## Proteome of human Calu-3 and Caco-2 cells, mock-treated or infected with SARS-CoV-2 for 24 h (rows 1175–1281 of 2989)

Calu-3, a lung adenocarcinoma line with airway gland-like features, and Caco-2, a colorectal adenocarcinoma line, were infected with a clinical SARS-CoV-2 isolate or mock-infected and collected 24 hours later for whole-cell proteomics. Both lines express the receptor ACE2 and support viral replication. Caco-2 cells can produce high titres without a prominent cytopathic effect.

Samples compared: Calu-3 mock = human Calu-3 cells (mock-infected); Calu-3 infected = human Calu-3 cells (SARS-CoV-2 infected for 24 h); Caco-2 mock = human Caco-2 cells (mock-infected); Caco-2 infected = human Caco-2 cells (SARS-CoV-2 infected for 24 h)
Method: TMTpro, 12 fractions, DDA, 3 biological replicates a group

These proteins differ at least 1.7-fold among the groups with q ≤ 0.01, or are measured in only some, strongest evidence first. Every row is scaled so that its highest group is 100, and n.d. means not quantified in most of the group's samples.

| gene | protein name | Calu-3 mock | Calu-3 infected | Caco-2 mock | Caco-2 infected |
| --- | --- | --- | --- | --- | --- |
| TBRG4 | FAST kinase domain-containing protein 4 | 100 | 69 | 44 | 44 |
| COX16 | Cytochrome c oxidase assembly protein COX16 homolog, mitochondrial | 100 | 43 | 45 | 39 |
| SCAMP1 | Secretory carrier-associated membrane protein 1 | 100 | 79 | 43 | 50 |
| CHCHD2 | Coiled-coil-helix-coiled-coil-helix domain-containing protein 2 | 100 | 36 | 58 | 61 |
| MOCS2 | Molybdopterin synthase catalytic subunit | 44 | 68 | 100 | 93 |
| GRAMD4 | GRAM domain-containing protein 4 | 100 | 92 | 46 | 44 |
| ASAP2 | Arf-GAP with SH3 domain, ANK repeat and PH domain-containing protein 2 | 39 | 85 | 100 | 91 |
| NDUFAF2 | NADH dehydrogenase [ubiquinone] 1 alpha subcomplex assembly factor 2 | 100 | 72 | 45 | 47 |
| CHMP2B | Charged multivesicular body protein 2b | 45 | 59 | 98 | 100 |
| COPE | Coatomer subunit epsilon | 37 | 55 | 99 | 100 |
| PRSS22 | Brain-specific serine protease 4 | 100 | 38 | 45 | 46 |
| NUSAP1 | Nucleolar and spindle-associated protein 1 | 59 | 42 | 100 | 93 |
| ZNF516 | Zinc finger protein 516 | 100 | 63 | 39 | 41 |
| APOO | MICOS complex subunit MIC26 | 100 | 75 | 42 | 48 |
| CCT8 | T-complex protein 1 subunit theta | 42 | 83 | 100 | 99 |
| USP47 | Ubiquitin carboxyl-terminal hydrolase 47 | 45 | 66 | 97 | 100 |
| DDX60L | Probable ATP-dependent RNA helicase DDX60-like | 78 | 100 | 41 | 43 |
| MTR | Methionine synthase | 39 | 50 | 100 | 83 |
| SLC2A1 | Solute carrier family 2, facilitated glucose transporter member 1 | 57 | 45 | 100 | 84 |
| PXMP2 | Peroxisomal membrane protein 2 | 100 | 80 | 40 | 46 |
| NECAP1 | Adaptin ear-binding coat-associated protein 1 | 42 | 58 | 100 | 90 |
| RBIS | Ribosomal biogenesis factor | 57 | 44 | 100 | 97 |
| NRBP1 | Nuclear receptor-binding protein | 44 | 72 | 100 | 92 |
| CLCC1 | Chloride channel CLIC-like protein 1 | 100 | 62 | 43 | 45 |
| GLA | Alpha-galactosidase A | 100 | 82 | 46 | 47 |
| OGA | Protein O-GlcNAcase | 46 | 54 | 100 | 94 |
| DHCR24 | Delta(24)-sterol reductase | 100 | 76 | 45 | 47 |
| DYNC1LI1 | Cytoplasmic dynein 1 light intermediate chain 1 | 45 | 76 | 96 | 100 |
| SIGLEC6 | Sialic acid-binding Ig-like lectin 6 | 35 | 39 | 100 | 74 |
| MTHFD2 | Bifunctional methylenetetrahydrofolate dehydrogenase/cyclohydrolase, mitochondrial | 100 | 68 | 47 | 45 |
| NSFL1C | NSFL1 cofactor p47 | 43 | 70 | 100 | 98 |
| KSR1 | Kinase suppressor of Ras 1 | 37 | 37 | 100 | 98 |
| ASPH | Aspartyl/asparaginyl beta-hydroxylase | 100 | 83 | 46 | 46 |
| SLC34A2 | Sodium-dependent phosphate transport protein 2B | 50 | 46 | 100 | 93 |
| SCARB2 | Lysosome membrane protein 2 | 100 | 74 | 45 | 46 |
| SGPP1 | Sphingosine-1-phosphate phosphatase 1 | 100 | 80 | 44 | 49 |
| ATP1B1 | Sodium/potassium-transporting ATPase subunit beta-1 | 100 | 81 | 44 | 47 |
| MARS2 | Methionine--tRNA ligase, mitochondrial | 100 | 92 | 45 | 46 |
| ITM2B | Integral membrane protein 2B | 100 | 43 | 71 | 71 |
| VPS18 | Vacuolar protein sorting-associated protein 18 homolog | 46 | 59 | 98 | 100 |
| OLR1 | Oxidized low-density lipoprotein receptor 1 | 45 | 44 | 98 | 100 |
| GSK3A | Glycogen synthase kinase-3 alpha | 45 | 83 | 100 | 93 |
| BOP1 | Ribosome biogenesis protein BOP1 | 100 | 81 | 45 | 52 |
| SDF2 | Stromal cell-derived factor 2 | 100 | 73 | 43 | 45 |
| CEP170 | Centrosomal protein of 170 kDa | 86 | 100 | 46 | 47 |
| EPS8L1 | Epidermal growth factor receptor kinase substrate 8-like protein 1 | 42 | 56 | 100 | 95 |
| PGRMC1 | Membrane-associated progesterone receptor component 1 | 100 | 91 | 44 | 49 |
| DCUN1D2 | DCN1-like protein 2 | 40 | 51 | 100 | 94 |
| HPRT1 | Hypoxanthine-guanine phosphoribosyltransferase | 43 | 100 | 99 | 100 |
| HADH | Hydroxyacyl-coenzyme A dehydrogenase, mitochondrial | 100 | 86 | 45 | 48 |
| APP | Amyloid-beta precursor protein | 100 | 45 | 50 | 51 |
| RNASEH2C | Ribonuclease H2 subunit C | 41 | 53 | 93 | 100 |
| ETF1 | Eukaryotic peptide chain release factor subunit 1 | 45 | 85 | 100 | 93 |
| MOB1B | MOB kinase activator 1B | 46 | 52 | 100 | 95 |
| GPC4 | Glypican-4 | 100 | 67 | 38 | 40 |
| CYB5R3 | NADH-cytochrome b5 reductase 3 | 100 | 83 | 45 | 49 |
| GNS | N-acetylglucosamine-6-sulfatase | 100 | 64 | 38 | 39 |
| IFIT5 | Interferon-induced protein with tetratricopeptide repeats 5 | 44 | 65 | 52 | 100 |
| LTA4H | Leukotriene A-4 hydrolase | 42 | 100 | 49 | 47 |
| ALG10 | Dol-P-Glc:Glc(2)Man(9)GlcNAc(2)-PP-Dol alpha-1,2-glucosyltransferase | 100 | 81 | 43 | 48 |
| OTULIN | Ubiquitin thioesterase otulin | 43 | 69 | 100 | 96 |
| GLYCTK | Glycerate kinase | 41 | 53 | 100 | 92 |
| GSTM3 | Glutathione S-transferase Mu 3 | 42 | 100 | 55 | 55 |
| RAB7A | Ras-related protein Rab-7a | 100 | 77 | 46 | 46 |
| TJP1 | Tight junction protein 1 | 48 | 47 | 96 | 100 |
| EDEM3 | ER degradation-enhancing alpha-mannosidase-like protein 3 | 100 | 68 | 45 | 44 |
| CBL | E3 ubiquitin-protein ligase CBL | 46 | 53 | 100 | 99 |
| GNAI2 | Guanine nucleotide-binding protein G(i) subunit alpha-2 | 100 | 91 | 45 | 48 |
| CASP6 | Caspase-6 | 44 | 62 | 100 | 92 |
| CCT4 | T-complex protein 1 subunit delta | 41 | 83 | 100 | 98 |
| PIR | Pirin | 40 | 100 | 63 | 61 |
| TXNRD2 | Thioredoxin reductase 2, mitochondrial | 100 | 98 | 46 | 47 |
| VMA21 | Vacuolar ATPase assembly integral membrane protein VMA21 | 100 | 82 | 47 | 42 |
| CUL5 | Cullin-5 | 47 | 52 | 100 | 97 |
| MAPK1 | Mitogen-activated protein kinase 1 | 46 | 94 | 100 | 95 |
| OASL | 2'-5'-oligoadenylate synthase-like protein | 73 | 100 | 42 | 57 |
| SP100 | Nuclear autoantigen Sp-100 | 100 | 96 | 40 | 47 |
| APOOL | MICOS complex subunit MIC27 | 100 | 71 | 45 | 46 |
| TBC1D7 | TBC1 domain family member 7 | 43 | 49 | 100 | 90 |
| HADHA | Trifunctional enzyme subunit alpha, mitochondrial | 100 | 81 | 47 | 47 |
| YWHAQ | 14-3-3 protein theta | 43 | 81 | 100 | 99 |
| CCT7 | T-complex protein 1 subunit eta | 42 | 82 | 100 | 95 |
| KIAA0319L | Dyslexia-associated protein KIAA0319-like protein | 100 | 72 | 44 | 46 |
| CIAPIN1 | Anamorsin | 45 | 60 | 92 | 100 |
| ORMDL2 | ORM1-like protein 2 | 100 | 36 | 63 | 52 |
| NNT | NAD(P) transhydrogenase, mitochondrial | 100 | 85 | 46 | 47 |
| LANCL1 | Glutathione S-transferase LANCL1 | 42 | 80 | 99 | 100 |
| TBCE | Tubulin-specific chaperone E | 46 | 63 | 97 | 100 |
| STK31 | Serine/threonine-protein kinase 31 | 43 | 49 | 100 | 98 |
| ANXA5 | Annexin A5 | 42 | 100 | 90 | 83 |
| NOP16 | Nucleolar protein 16 | 100 | 77 | 43 | 45 |
| CLGN | Calmegin | 100 | 83 | 43 | 45 |
| SPAG9 | C-Jun-amino-terminal kinase-interacting protein 4 | 46 | 78 | 99 | 100 |
| NPC1 | NPC intracellular cholesterol transporter 1 | 100 | 68 | 46 | 47 |
| FAM120B | Constitutive coactivator of peroxisome proliferator-activated receptor gamma | 44 | 52 | 100 | 93 |
| MAGED1 | Melanoma-associated antigen D1 | 64 | 46 | 100 | 94 |
| COLGALT1 | Procollagen galactosyltransferase 1 | 100 | 82 | 47 | 49 |
| PEA15 | Astrocytic phosphoprotein PEA-15 | 37 | 66 | 100 | 79 |
| SUN1 | SUN domain-containing protein 1 | 100 | 73 | 42 | 43 |
| ELP1 | Elongator complex protein 1 | 46 | 69 | 100 | 94 |
| ZNF765 | Zinc finger protein 765 | 76 | 38 | 78 | 100 |
| RNF13 | E3 ubiquitin-protein ligase RNF13 | 100 | 56 | 51 | 45 |
| SNX6 | Sorting nexin-6 | 46 | 63 | 98 | 100 |
| CDC123 | Translation initiation factor eIF2 assembly protein | 47 | 53 | 100 | 98 |
| PRMT3 | Protein arginine N-methyltransferase 3 | 45 | 62 | 97 | 100 |
| RAD51AP1 | RAD51-associated protein 1 | 57 | 46 | 100 | 90 |
| AP1S2 | AP-1 complex subunit sigma-2 | 67 | 100 | 43 | 44 |